## Proteome time course of human H9 embryonic stem cells converting into NGN2-induced neurons (rows 1–235 of 5643)

Human H9 embryonic stem cells carrying an inducible NGN2 transgene were switched on to make neurons, and whole-cell proteomes were taken at intervals from the undifferentiated state (day 0) to day 12. NGN2 is a proneural transcription factor that drives stem cells directly into an excitatory neuron-like fate within days. Each protein's level is shown relative to its highest point across the series.

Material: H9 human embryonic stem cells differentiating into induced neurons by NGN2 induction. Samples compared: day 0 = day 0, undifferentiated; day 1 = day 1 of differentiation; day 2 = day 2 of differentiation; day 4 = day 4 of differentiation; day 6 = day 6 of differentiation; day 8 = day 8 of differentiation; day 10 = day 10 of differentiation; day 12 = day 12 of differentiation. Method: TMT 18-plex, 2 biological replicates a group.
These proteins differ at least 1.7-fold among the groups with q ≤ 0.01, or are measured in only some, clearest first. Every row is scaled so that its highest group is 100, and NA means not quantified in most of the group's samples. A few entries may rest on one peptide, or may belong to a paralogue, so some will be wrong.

| Gene name | Protein | day 0 | day 1 | day 2 | day 4 | day 6 | day 8 | day 10 | day 12 |
| --- | --- | --- | --- | --- | --- | --- | --- | --- | --- |
| INA | Alpha-internexin | <1 | <1 | <1 | 1 | 11 | 33 | 70 | 100 |
| L1TD1 | LINE-1 type transposase domain-containing protein 1 | 100 | 20 | 7 | 1 | <1 | <1 | <1 | <1 |
| TBX18 | T-box transcription factor TBX18 | <1 | 11 | 34 | 100 | 83 | 86 | 67 | 32 |
| ACTL6B | Actin-like protein 6B | <1 | <1 | 1 | 5 | 27 | 56 | 85 | 100 |
| CNTN2 | Contactin-2 | 1 | <1 | <1 | 4 | 15 | 23 | 59 | 100 |
| AP1M2 | AP-1 complex subunit mu-2 | 100 | 89 | 57 | 21 | 6 | 2 | <1 | <1 |
| NRP1 | Neuropilin-1 | 2 | 1 | <1 | 5 | 17 | 22 | 70 | 100 |
| APOBEC2 | C->U-editing enzyme APOBEC-2 | <1 | 7 | 36 | 100 | 48 | 21 | 14 | 10 |
| CYP2S1 | Cytochrome P450 2S1 | 100 | 56 | 26 | 9 | 4 | 2 | <1 | <1 |
| GGT5 | Glutathione hydrolase 5 proenzyme | 1 | 58 | 62 | 100 | 49 | 23 | 26 | 30 |
| ARSF | Arylsulfatase F | <1 | 1 | 12 | 8 | 12 | 23 | 59 | 100 |
| MVP | Major vault protein | 2 | 7 | 35 | 64 | 53 | 76 | 98 | 100 |
| CDH3 | Cadherin-3 | 100 | 36 | 12 | 3 | 1 | <1 | <1 | <1 |
| B4GALNT1 | Beta-1,4 N-acetylgalactosaminyltransferase 1 | <1 | 7 | 18 | 16 | 46 | 79 | 95 | 100 |
| CLDN6 | Claudin-6 | 100 | 75 | 25 | 5 | 2 | 2 | 1 | <1 |
| IDO1 | Indoleamine 2,3-dioxygenase 1 | 100 | 48 | 22 | 7 | 3 | 1 | <1 | NA |
| MDGA1 | MAM domain-containing glycosylphosphatidylinositol anchor protein 1 | 1 | 2 | 25 | 33 | 79 | 69 | 86 | 100 |
| EBF1 | Transcription factor COE1 | 1 | 3 | 6 | 16 | 41 | 55 | 87 | 100 |
| GRK5 | G protein-coupled receptor kinase 5 | 2 | 9 | 18 | 32 | 47 | 41 | 74 | 100 |
| CDH1 | Cadherin-1 | 100 | 79 | 36 | 12 | 3 | 1 | 1 | 1 |
| ZSCAN10 | Zinc finger and SCAN domain-containing protein 10 | 100 | 18 | 5 | 1 | <1 | 1 | 1 | <1 |
| PALMD | Palmdelphin | 1 | 2 | 8 | 32 | 100 | 69 | 72 | 58 |
| UNC45B | Protein unc-45 homolog B | 1 | 4 | 64 | 100 | 47 | 15 | 8 | 6 |
| AK4 | Adenylate kinase 4, mitochondrial | 100 | 59 | 36 | 22 | 11 | 5 | 3 | 2 |
| EBF3 | Transcription factor COE3 | 2 | 6 | 12 | 17 | 43 | 60 | 79 | 100 |
| EPCAM | Epithelial cell adhesion molecule | 100 | 44 | 14 | 5 | 3 | 2 | 2 | 2 |
| DNMT3B | DNA (cytosine-5)-methyltransferase 3B | 100 | 16 | 5 | 2 | 2 | 2 | 1 | 1 |
| PYCARD | Apoptosis-associated speck-like protein containing a CARD | 100 | 61 | 34 | 13 | 4 | 2 | 2 | 2 |
| C6orf132 | Uncharacterized protein C6orf132 | 100 | 58 | 16 | 4 | 1 | 2 | 2 | 2 |
| ELAVL3 | ELAV-like protein 3 | 2 | 5 | 8 | 16 | 43 | 75 | 100 | 90 |
| VRTN | Vertnin | 100 | 31 | 8 | 2 | 2 | 2 | 2 | 2 |
| SEZ6L | Seizure 6-like protein | 1 | 2 | 4 | 15 | 42 | 57 | 84 | 100 |
| BASP1 | Brain acid soluble protein 1 | 1 | 13 | 17 | 24 | 40 | 36 | 54 | 100 |
| CA4 | Carbonic anhydrase 4 | 2 | 30 | 100 | 94 | 53 | 31 | 18 | 15 |
| P2RX3 | P2X purinoceptor 3 | 1 | 2 | 2 | 4 | 23 | 48 | 76 | 100 |
| ARHGEF16 | Rho guanine nucleotide exchange factor 16 | 100 | 77 | 40 | 17 | 7 | 4 | 3 | 3 |
| SMPD3 | Sphingomyelin phosphodiesterase 3 | 2 | 2 | 2 | 5 | 20 | 49 | 75 | 100 |
| NEFL | Neurofilament light polypeptide | 1 | 5 | 11 | 8 | 19 | 39 | 73 | 100 |
| RBPMS2 | RNA-binding protein with multiple splicing 2 | 100 | 70 | 22 | 7 | 4 | <1 | <1 | <1 |
| HPCA | Neuron-specific calcium-binding protein hippocalcin | 2 | 4 | 8 | 14 | 37 | 59 | 83 | 100 |
| OCLN | Occludin | 100 | 36 | 13 | 7 | 5 | 3 | 2 | 2 |
| NEFM | Neurofilament medium polypeptide | 2 | 9 | 10 | 5 | 17 | 39 | 70 | 100 |
| KLHDC7A | Kelch domain-containing protein 7A | 100 | 15 | 3 | 5 | 2 | 1 | 1 | <1 |
| S100A1 | Protein S100-A1 | <1 | 8 | 59 | 100 | 40 | 25 | 11 | 5 |
| SLC18A3 | Vesicular acetylcholine transporter | <1 | 3 | 13 | 13 | 34 | 61 | 82 | 100 |
| FAM83G | Protein FAM83G | 100 | 24 | 17 | 2 | <1 | <1 | <1 | <1 |
| NEUROD1 | Neurogenic differentiation factor 1 | <1 | NA | 2 | 29 | 71 | 100 | 96 | 94 |
| RAB25 | Ras-related protein Rab-25 | 80 | 100 | 46 | 8 | 1 | <1 | <1 | <1 |
| MARVELD3 | MARVEL domain-containing protein 3 | 73 | 100 | 32 | 7 | 2 | 1 | 1 | NA |
| MAP7 | Ensconsin | 100 | 68 | 36 | 17 | 8 | 5 | 3 | 3 |
| CDKN2C | Cyclin-dependent kinase 4 inhibitor C | <1 | 1 | 5 | 14 | 39 | 49 | 73 | 100 |
| TNC | Tenascin | 7 | 3 | 1 | 5 | 22 | 32 | 100 | 75 |
| LIN28A | Protein lin-28 homolog A | 100 | 63 | 33 | 17 | 9 | 6 | 4 | 3 |
| FSD1L | FSD1-like protein | 2 | 2 | 3 | 7 | 26 | 57 | 89 | 100 |
| ODC1 | Ornithine decarboxylase | 2 | 10 | 6 | 42 | 44 | 100 | 92 | 54 |
| CNTNAP2 | Contactin-associated protein-like 2 | 7 | 4 | 3 | 2 | 11 | 30 | 75 | 100 |
| CAT | Catalase | <1 | 3 | 1 | 12 | 13 | 95 | 100 | 93 |
| UGT3A1 | UDP-glucuronosyltransferase 3A1 | 7 | 50 | 100 | 21 | 5 | 3 | 3 | 2 |
| PDLIM3 | PDZ and LIM domain protein 3 | <1 | 2 | 2 | 3 | 13 | 53 | 100 | 70 |
| ATP2A3 | Sarcoplasmic/endoplasmic reticulum calcium ATPase 3 | 19 | 58 | 100 | 46 | 19 | 7 | 4 | 2 |
| SYP | Synaptophysin | 3 | 14 | 31 | 40 | 55 | 77 | 97 | 100 |
| EPHA1 | Ephrin type-A receptor 1 | 80 | 100 | 33 | 5 | 2 | 3 | 3 | 3 |
| LAD1 | Ladinin-1 | 30 | 100 | 61 | 25 | 11 | 4 | 2 | 3 |
| SLC17A7 | Vesicular glutamate transporter 1 | 2 | 44 | 58 | 31 | 41 | 63 | 90 | 100 |
| GSDMD | Gasdermin-D | 100 | 77 | 54 | 29 | 12 | 7 | 5 | 2 |
| TRHDE | Thyrotropin-releasing hormone-degrading ectoenzyme | 3 | 3 | 3 | 5 | 16 | 33 | 60 | 100 |
| FMN2 | Formin-2 | 2 | 6 | 22 | 44 | 61 | 44 | 65 | 100 |
| ZEB2 | Zinc finger E-box-binding homeobox 2 | 3 | 13 | 34 | 59 | 70 | 88 | 95 | 100 |
| DSG2 | Desmoglein-2 | 100 | 62 | 26 | 12 | 7 | 5 | 4 | 3 |
| CHGB | Secretogranin-1 | 3 | 2 | 3 | 14 | 46 | 81 | 100 | 89 |
| CRACD | Capping protein-inhibiting regulator of actin dynamics | 3 | 9 | 16 | 24 | 52 | 59 | 72 | 100 |
| EYA4 | Protein phosphatase EYA4 | 3 | 7 | 14 | 44 | 71 | 77 | 100 | 99 |
| BAIAP2L1 | BAR/IMD domain-containing adapter protein 2-like 1 | 61 | 100 | 71 | 12 | 4 | 4 | 3 | 3 |
| SDK1 | Protein sidekick-1 | 4 | 4 | 7 | 9 | 30 | 52 | 81 | 100 |
| RUFY3 | Protein RUFY3 | 4 | 4 | 5 | 9 | 25 | 58 | 86 | 100 |
| TAGLN3 | Transgelin-3 | 2 | 3 | 6 | 13 | 38 | 61 | 82 | 100 |
| PRDM14 | PR domain zinc finger protein 14 | 100 | 30 | 8 | 2 | 2 | 3 | 4 | 5 |
| F11R | Junctional adhesion molecule A | 85 | 100 | 47 | 16 | 8 | 3 | 3 | 2 |
| XKR7 | XK-related protein 7 | 2 | <1 | 2 | 12 | 29 | 45 | 74 | 100 |
| TGFB2 | Transforming growth factor beta-2 proprotein | 2 | 6 | 11 | 62 | 100 | 77 | 90 | 100 |
| ANOS1 | Anosmin-1 | 100 | 13 | 3 | 1 | <1 | NA | <1 | 1 |
| POU3F2 | POU domain, class 3, transcription factor 2 | 2 | 5 | 14 | 75 | 93 | 100 | 93 | 86 |
| SCG2 | Secretogranin-2 | 3 | 4 | 2 | 4 | 16 | 42 | 79 | 100 |
| CACNG2 | Voltage-dependent calcium channel gamma-2 subunit | 1 | 2 | 1 | 12 | 20 | 46 | 67 | 100 |
| ITGA6 | Integrin alpha-6 | 100 | 39 | 21 | 14 | 9 | 6 | 4 | 4 |
| KCNH7 | Voltage-gated inwardly rectifying potassium channel KCNH7 | 4 | 3 | 4 | 12 | 23 | 39 | 58 | 100 |
| DCLK2 | Serine/threonine-protein kinase DCLK2 | 4 | 5 | 12 | 23 | 57 | 75 | 88 | 100 |
| CD9 | CD9 antigen | 55 | 100 | 94 | 43 | 13 | 5 | 4 | 3 |
| IQSEC3 | IQ motif and SEC7 domain-containing protein 3 | 3 | 4 | 4 | 10 | 25 | 50 | 81 | 100 |
| SMPDL3B | Acid sphingomyelinase-like phosphodiesterase 3b | 100 | 68 | 32 | 16 | 9 | 5 | 4 | 4 |
| PLPP2 | Phospholipid phosphatase 2 | 100 | 37 | 8 | 2 | <1 | NA | NA | 1 |
| CDH15 | Cadherin-15 | 3 | 74 | 100 | 55 | 51 | 51 | 54 | 54 |
| NCALD | Neurocalcin-delta | 3 | 6 | 16 | 29 | 53 | 63 | 80 | 100 |
| SNCG | Gamma-synuclein | 6 | 4 | 3 | 3 | 11 | 31 | 66 | 100 |
| MPP3 | MAGUK p55 subfamily member 3 | 3 | 3 | 6 | 13 | 27 | 61 | 73 | 100 |
| LCOR | Isoform of Q96JN0, Ligand-dependent corepressor | 3 | 6 | 8 | 18 | 35 | 69 | 83 | 100 |
| DCX | Neuronal migration protein doublecortin | 2 | 5 | 6 | 8 | 31 | 61 | 79 | 100 |
| RAB17 | Ras-related protein Rab-17 | 100 | 37 | 12 | 3 | 2 | 1 | 2 | 2 |
| ELAVL2 | ELAV-like protein 2 | 4 | 3 | 5 | 18 | 54 | 83 | 98 | 100 |
| RASGRP2 | RAS guanyl-releasing protein 2 | 100 | 37 | 12 | 5 | 4 | 5 | 7 | 9 |
| CADM1 | Cell adhesion molecule 1 | 3 | 7 | 16 | 31 | 64 | 61 | 72 | 100 |
| PIPOX | Peroxisomal sarcosine oxidase | 100 | 70 | 32 | 9 | 4 | 5 | 4 | 3 |
| ELOVL2 | Very long chain fatty acid elongase 2 | 4 | 7 | 22 | 27 | 73 | 86 | 89 | 100 |
| SVOP | Synaptic vesicle 2-related protein | 2 | 3 | 2 | 10 | 32 | 61 | 76 | 100 |
| IGSF1 | Immunoglobulin superfamily member 1 | 100 | 75 | 66 | 21 | 9 | 4 | 4 | 4 |
| KCNB2 | Potassium voltage-gated channel subfamily B member 2 | 4 | 10 | 18 | 24 | 38 | 57 | 77 | 100 |
| PRSS8 | Prostasin | 100 | 89 | 24 | 6 | 4 | 4 | 3 | 4 |
| TPM1 | Tropomyosin alpha-1 chain | 100 | 66 | 20 | 8 | 6 | 5 | 5 | 4 |
| CHN2 | Beta-chimaerin | 4 | 8 | 14 | 26 | 66 | 93 | 100 | 96 |
| KALRN | Kalirin | 4 | 8 | 12 | 25 | 48 | 64 | 79 | 100 |
| ST18 | Suppression of tumorigenicity 18 protein | NA | 2 | 3 | 9 | 35 | 70 | 70 | 100 |
| CNTFR | Ciliary neurotrophic factor receptor subunit alpha | 3 | 5 | 5 | 18 | 37 | 62 | 75 | 100 |
| SLC1A3 | Excitatory amino acid transporter 1 | 100 | 35 | 12 | 5 | 5 | 3 | 3 | 3 |
| SPINT1 | Kunitz-type protease inhibitor 1 | 100 | 99 | 24 | 5 | 4 | 5 | 4 | 4 |
| LARGE2 | Xylosyl- and glucuronyltransferase LARGE2 | 100 | 43 | 9 | 2 | <1 | NA | NA | NA |
| DNM1 | Dynamin-1 | 5 | 6 | 22 | 40 | 49 | 67 | 90 | 100 |
| STX1A | Syntaxin-1A | 2 | 5 | 11 | 17 | 39 | 32 | 44 | 100 |
| ITPR3 | Inositol 1,4,5-trisphosphate-gated calcium channel ITPR3 | 100 | 64 | 43 | 21 | 11 | 7 | 6 | 4 |
| LRRC8E | Volume-regulated anion channel subunit LRRC8E | 100 | 91 | 72 | 24 | 10 | 7 | 6 | 4 |
| GAL | Galanin peptides | 100 | 43 | 12 | 3 | 2 | 3 | 3 | 3 |
| LCP1 | Plastin-2 | 100 | 68 | 46 | 23 | 12 | 7 | 6 | 5 |
| PTGIS | Prostacyclin synthase | 100 | 76 | 43 | 18 | 11 | 8 | 5 | 3 |
| GALNT3 | Polypeptide N-acetylgalactosaminyltransferase 3 | 100 | 33 | 19 | 6 | 3 | 1 | 1 | 1 |
| ALPL | Alkaline phosphatase, tissue-nonspecific isozyme | 100 | 92 | 54 | 24 | 12 | 7 | 4 | 4 |
| MGST1 | Microsomal glutathione S-transferase 1 | 100 | 81 | 62 | 28 | 14 | 10 | 6 | 3 |
| RARRES2 | Retinoic acid receptor responder protein 2 | 100 | 19 | 5 | 3 | 3 | 3 | 3 | 3 |
| TRIP6 | Thyroid receptor-interacting protein 6 | 100 | 57 | 35 | 30 | 15 | 11 | 7 | 4 |
| CAPN6 | Calpain-6 | 100 | 78 | 50 | 8 | 5 | 8 | 7 | 5 |
| SVIL | Supervillin | 5 | 32 | 82 | 90 | 99 | 100 | 95 | 92 |
| SLC38A2 | Sodium-coupled neutral amino acid symporter 2 | 100 | 19 | 8 | 3 | 3 | 2 | 3 | 3 |
| AGT | Angiotensinogen | 5 | 7 | 28 | 49 | 58 | 55 | 92 | 100 |
| DPEP1 | Dipeptidase 1 | 100 | 71 | 21 | 7 | 3 | 2 | 1 | <1 |
| TAGLN | Transgelin | 100 | 44 | 20 | 13 | 13 | 9 | 3 | 2 |
| LDB3 | LIM domain-binding protein 3 | 3 | 4 | 5 | 5 | 13 | 31 | 70 | 100 |
| NTRK1 | High affinity nerve growth factor receptor | <1 | 22 | 69 | 35 | 45 | 76 | 83 | 100 |
| SULT4A1 | Sulfotransferase 4A1 | 3 | 2 | 3 | 5 | 16 | 51 | 87 | 100 |
| GULP1 | PTB domain-containing engulfment adapter protein 1 | 100 | 36 | 24 | 25 | 19 | 7 | 5 | 3 |
| SUSD2 | Sushi domain-containing protein 2 | 2 | 57 | 100 | 64 | 28 | 23 | 24 | 28 |
| EYA2 | Protein phosphatase EYA2 | 4 | 11 | 12 | 15 | 37 | 74 | 94 | 100 |
| SLC6A6 | Sodium- and chloride-dependent taurine transporter | 100 | 77 | 52 | 10 | 7 | 4 | 5 | 6 |
| TDRP | Testis development-related protein | 100 | 93 | 54 | 14 | 6 | 5 | 5 | 4 |
| SORL1 | Sortilin-related receptor | 100 | 33 | 25 | 16 | 10 | 8 | 6 | 4 |
| GALNT9 | Polypeptide N-acetylgalactosaminyltransferase 9 | 3 | 2 | 1 | 18 | 25 | 45 | 83 | 100 |
| MAPT | Microtubule-associated protein tau | 3 | 4 | 6 | 7 | 15 | 38 | 65 | 100 |
| APBB3 | Amyloid-beta A4 precursor protein-binding family B member 3 | 3 | 11 | 16 | 34 | 45 | 63 | 85 | 100 |
| NIM1K | Serine/threonine-protein kinase NIM1 | 4 | 17 | 66 | 84 | 79 | 100 | 91 | 15 |
| SLITRK1 | SLIT and NTRK-like protein 1 | 5 | 4 | 6 | 27 | 45 | 57 | 90 | 100 |
| RBP1 | Retinol-binding protein 1 | 4 | 10 | 18 | 28 | 41 | 83 | 99 | 100 |
| PHYHIPL | Phytanoyl-CoA hydroxylase-interacting protein-like | 5 | 6 | 6 | 15 | 47 | 59 | 76 | 100 |
| RAB26 | Ras-related protein Rab-26 | 2 | 33 | 100 | 27 | 20 | 21 | 27 | 47 |
| CDCP1 | CUB domain-containing protein 1 | 37 | 100 | 71 | 17 | 7 | 4 | 4 | 4 |
| SLC38A5 | Sodium-coupled neutral amino acid transporter 5 | 20 | 100 | 84 | 9 | 4 | 3 | 3 | 3 |
| ALDOB | Fructose-bisphosphate aldolase B | 2 | 3 | 3 | 18 | 21 | 100 | 94 | 95 |
| CRIPTO | Protein Cripto | 100 | 27 | 5 | 2 | 2 | 1 | 1 | 1 |
| KDR | Vascular endothelial growth factor receptor 2 | 100 | 13 | 5 | 4 | 4 | 4 | 4 | 4 |
| ESRP1 | Epithelial splicing regulatory protein 1 | 100 | 50 | 14 | 6 | 4 | 5 | 4 | 4 |
| PPL | Periplakin | 100 | 56 | 27 | 7 | 4 | 5 | 5 | 4 |
| SNAP23 | Synaptosomal-associated protein 23 | 86 | 100 | 86 | 45 | 27 | 13 | 9 | 5 |
| CHRNB4 | Neuronal acetylcholine receptor subunit beta-4 | 2 | 12 | 24 | 28 | 48 | 50 | 69 | 100 |
| SCG3 | Secretogranin-3 | 16 | 7 | 5 | 9 | 31 | 65 | 100 | 66 |
| SLC44A3 | Choline transporter-like protein 3 | 3 | 16 | 51 | 67 | 100 | 39 | 26 | 89 |
| EIF4E1B | Eukaryotic translation initiation factor 4E type 1B | 100 | 50 | 20 | 6 | 3 | 3 | 3 | 5 |
| GPRIN3 | G protein-regulated inducer of neurite outgrowth 3 | 3 | 5 | 9 | 19 | 38 | 48 | 75 | 100 |
| NFE2L3 | Nuclear factor erythroid 2-related factor 3 | 100 | 9 | 2 | <1 | NA | NA | NA | 1 |
| PLXDC2 | Plexin domain-containing protein 2 | 100 | 27 | 15 | 17 | 10 | 7 | 5 | 5 |
| CADM3 | Cell adhesion molecule 3 | 3 | 9 | 36 | 93 | 96 | 100 | 83 | 64 |
| SALL2 | Sal-like protein 2 | 100 | 34 | 13 | 9 | 9 | 6 | 4 | 5 |
| MAN2B2 | Epididymis-specific alpha-mannosidase | 5 | 10 | 25 | 45 | 66 | 80 | 97 | 100 |
| PPP1R9B | Neurabin-2 | 4 | 15 | 41 | 71 | 76 | 94 | 91 | 100 |
| SEMA3C | Semaphorin-3C | 5 | 5 | 8 | 48 | 64 | 56 | 100 | 76 |
| ELAVL4 | ELAV-like protein 4 | 4 | 6 | 7 | 23 | 50 | 80 | 91 | 100 |
| GRM2 | Metabotropic glutamate receptor 2 | 4 | 5 | 6 | 7 | 16 | 46 | 73 | 100 |
| NIPSNAP3B | Protein NipSnap homolog 3B | 4 | 4 | 7 | 20 | 32 | 61 | 93 | 100 |
| DLL3 | Delta-like protein 3 | 5 | 100 | 95 | 32 | 26 | 23 | 25 | 24 |
| CNN1 | Calponin-1 | 100 | 54 | 22 | 16 | 15 | 6 | 4 | 3 |
| SLC7A3 | Cationic amino acid transporter 3 | 100 | 95 | 47 | 7 | 5 | 5 | 5 | 5 |
| FAM83F | Protein FAM83F | 100 | 56 | 19 | 4 | 2 | 3 | 2 | 3 |
| COL1A1 | Collagen alpha-1(I) chain | 8 | 9 | 11 | 100 | 51 | 11 | 7 | 4 |
| RIPOR2 | Rho family-interacting cell polarization regulator 2 | 100 | 26 | 8 | 5 | 4 | 6 | 8 | 9 |
| COL1A2 | Collagen alpha-2(I) chain | 7 | 4 | 6 | 100 | 38 | 9 | 4 | 3 |
| IRF4 | Interferon regulatory factor 4 | 13 | 100 | 45 | 7 | 3 | 2 | 2 | 2 |
| VGF | Neurosecretory protein VGF | 37 | 10 | 5 | 8 | 23 | 68 | 100 | 80 |
| TRIM22 | E3 ubiquitin-protein ligase TRIM22 | 65 | 100 | 40 | 24 | 9 | 7 | 6 | 5 |
| IRF6 | Interferon regulatory factor 6 | 74 | 100 | 50 | 15 | 6 | 7 | 7 | 6 |
| MTCL3 | Microtubule cross-linking factor 3 | 7 | 6 | 7 | 14 | 34 | 63 | 86 | 100 |
| L1CAM | Neural cell adhesion molecule L1 | 13 | 6 | 8 | 9 | 25 | 41 | 75 | 100 |
| SRGAP3 | SLIT-ROBO Rho GTPase-activating protein 3 | 6 | 5 | 8 | 17 | 34 | 36 | 65 | 100 |
| HOMER3 | Homer protein homolog 3 | 6 | 10 | 24 | 42 | 60 | 65 | 86 | 100 |
| ELMO3 | Engulfment and cell motility protein 3 | 100 | 54 | 22 | 9 | 4 | 4 | 3 | 2 |
| GALNT5 | Polypeptide N-acetylgalactosaminyltransferase 5 | 4 | 49 | 100 | 52 | 38 | 27 | 26 | 24 |
| STXBP2 | Syntaxin-binding protein 2 | 61 | 74 | 100 | 49 | 18 | 9 | 6 | 5 |
| ZNF185 | Zinc finger protein 185 | 4 | 25 | 55 | 100 | 59 | 26 | 13 | 10 |
| HSPA2 | Heat shock-related 70 kDa protein 2 | 12 | 89 | 100 | 43 | 17 | 11 | 7 | 6 |
| NPTX1 | Neuronal pentraxin-1 | 7 | 100 | 23 | 5 | 4 | 1 | 2 | 3 |
| MAST1 | Microtubule-associated serine/threonine-protein kinase 1 | 13 | 5 | 9 | 14 | 32 | 52 | 71 | 100 |
| NPR2 | Atrial natriuretic peptide receptor 2 | 6 | 19 | 48 | 53 | 69 | 79 | 90 | 100 |
| DPPA4 | Developmental pluripotency-associated protein 4 | 100 | 35 | 14 | 6 | 5 | 2 | 2 | 2 |
| GLIPR2 | Golgi-associated plant pathogenesis-related protein 1 | 4 | 25 | 84 | 100 | 77 | 29 | 31 | 45 |
| PODXL | Podocalyxin | 100 | 31 | 12 | 9 | 7 | 7 | 6 | 5 |
| PLXNA3 | Plexin-A3 | 6 | 10 | 18 | 19 | 41 | 65 | 90 | 100 |
| PROM1 | Prominin-1 | 100 | 81 | 59 | 25 | 19 | 11 | 8 | 6 |
| PRTG | Protogenin | 3 | 7 | 27 | 100 | 41 | 35 | 25 | 17 |
| PRKG1 | cGMP-dependent protein kinase 1 | 7 | 9 | 15 | 22 | 48 | 78 | 100 | 98 |
| PCDH19 | Protocadherin-19 | 6 | 6 | 7 | 11 | 20 | 30 | 66 | 100 |
| MAP6 | Microtubule-associated protein 6 | 6 | 12 | 13 | 15 | 32 | 55 | 65 | 100 |
| CD74 | HLA class II histocompatibility antigen gamma chain | 100 | 60 | 17 | 4 | 4 | 5 | 5 | 4 |
| IFITM3 | Interferon-induced transmembrane protein 3 | 100 | 48 | 20 | 17 | 15 | 7 | 6 | 2 |
| PTGS2 | Prostaglandin G/H synthase 2 | 4 | 49 | 100 | 88 | 61 | 19 | 14 | 17 |
| DPYSL5 | Dihydropyrimidinase-related protein 5 | 7 | 7 | 13 | 26 | 51 | 80 | 93 | 100 |
| PTGS1 | Prostaglandin G/H synthase 1 | 4 | 40 | 100 | 83 | 57 | 27 | 19 | 22 |
| PCBP4 | Poly(rC)-binding protein 4 | 4 | 41 | 49 | 40 | 43 | 83 | 91 | 100 |
| CDC25B | M-phase inducer phosphatase 2 | 9 | 100 | 68 | 18 | 11 | 8 | 7 | 6 |
| GPCPD1 | Glycerophosphocholine phosphodiesterase GPCPD1 | 7 | 13 | 18 | 79 | 83 | 96 | 100 | 87 |
| NR2F2 | COUP transcription factor 2 | 5 | 24 | 9 | 36 | 70 | 86 | 100 | 91 |
| GAP43 | Neuromodulin | 7 | 9 | 10 | 9 | 18 | 34 | 56 | 100 |
| TMEM169 | Transmembrane protein 169 | 3 | 7 | 11 | 20 | 19 | 94 | 100 | 61 |
| VASN | Vasorin | 25 | 100 | 60 | 19 | 9 | 8 | 6 | 4 |
| TAP2 | Antigen peptide transporter 2 | 100 | 76 | 49 | 18 | 9 | 8 | 7 | 7 |
| ARAP3 | Arf-GAP with Rho-GAP domain, ANK repeat and PH domain-containing protein 3 | 100 | 37 | 30 | 11 | 7 | 5 | 3 | 3 |
| TMEM132E | Transmembrane protein 132E | 5 | 21 | 55 | 40 | 73 | 78 | 78 | 100 |
| SHANK2 | SH3 and multiple ankyrin repeat domains protein 2 | 100 | 55 | 25 | 10 | 7 | 6 | 5 | 6 |
| KLC3 | Kinesin light chain 3 | 39 | 91 | 100 | 56 | 22 | 13 | 10 | 7 |
| APOBEC3B | DNA dC->dU-editing enzyme APOBEC-3B | 100 | 45 | 13 | 6 | 6 | 5 | 5 | 4 |
| CCDC92 | Coiled-coil domain-containing protein 92 | 7 | 14 | 30 | 42 | 53 | 65 | 90 | 100 |
| LIMA1 | LIM domain and actin-binding protein 1 | 7 | 42 | 79 | 69 | 68 | 91 | 100 | 99 |
| RPL22L1 | Ribosomal protein eL22-like | 100 | 43 | 22 | 17 | 17 | 6 | 4 | 4 |
| EPPK1 | Epiplakin | 100 | 49 | 30 | 14 | 7 | 10 | 12 | 12 |
| FBXL16 | F-box/LRR-repeat protein 16 | 7 | 25 | 33 | 22 | 42 | 72 | 94 | 100 |
| ARHGEF25 | Rho guanine nucleotide exchange factor 25 | 5 | 41 | 100 | 100 | 60 | 52 | 43 | 40 |
| FGFBP3 | Fibroblast growth factor-binding protein 3 | 100 | 8 | 2 | 5 | 14 | 3 | 3 | 3 |
| LCK | Tyrosine-protein kinase Lck | 100 | 72 | 27 | 11 | 6 | 6 | 5 | 6 |
| GRIA2 | Glutamate receptor 2 | 6 | 7 | 11 | 15 | 42 | 72 | 93 | 100 |
| CPE | Carboxypeptidase E | 7 | 13 | 23 | 53 | 71 | 73 | 97 | 100 |
| CPLX2 | Complexin-2 | 5 | 9 | 8 | 16 | 43 | 69 | 84 | 100 |
| UGT3A2 | UDP-glucuronosyltransferase 3A2 | 50 | 82 | 100 | 26 | 10 | 6 | 5 | 5 |

Stem-cell and epithelial proteins such as L1TD1, DNMT3B, ZSCAN10, E-cadherin (CDH1) and EPCAM are highest at day 0 and fall steeply within the first days. Neuronal proteins such as alpha-internexin (INA), contactin-2, the neuronal BAF subunit ACTL6B and ELAVL3 climb steadily and peak at day 10–12. Some proteins, such as TBX18 and APOBEC2, peak transiently mid-conversion.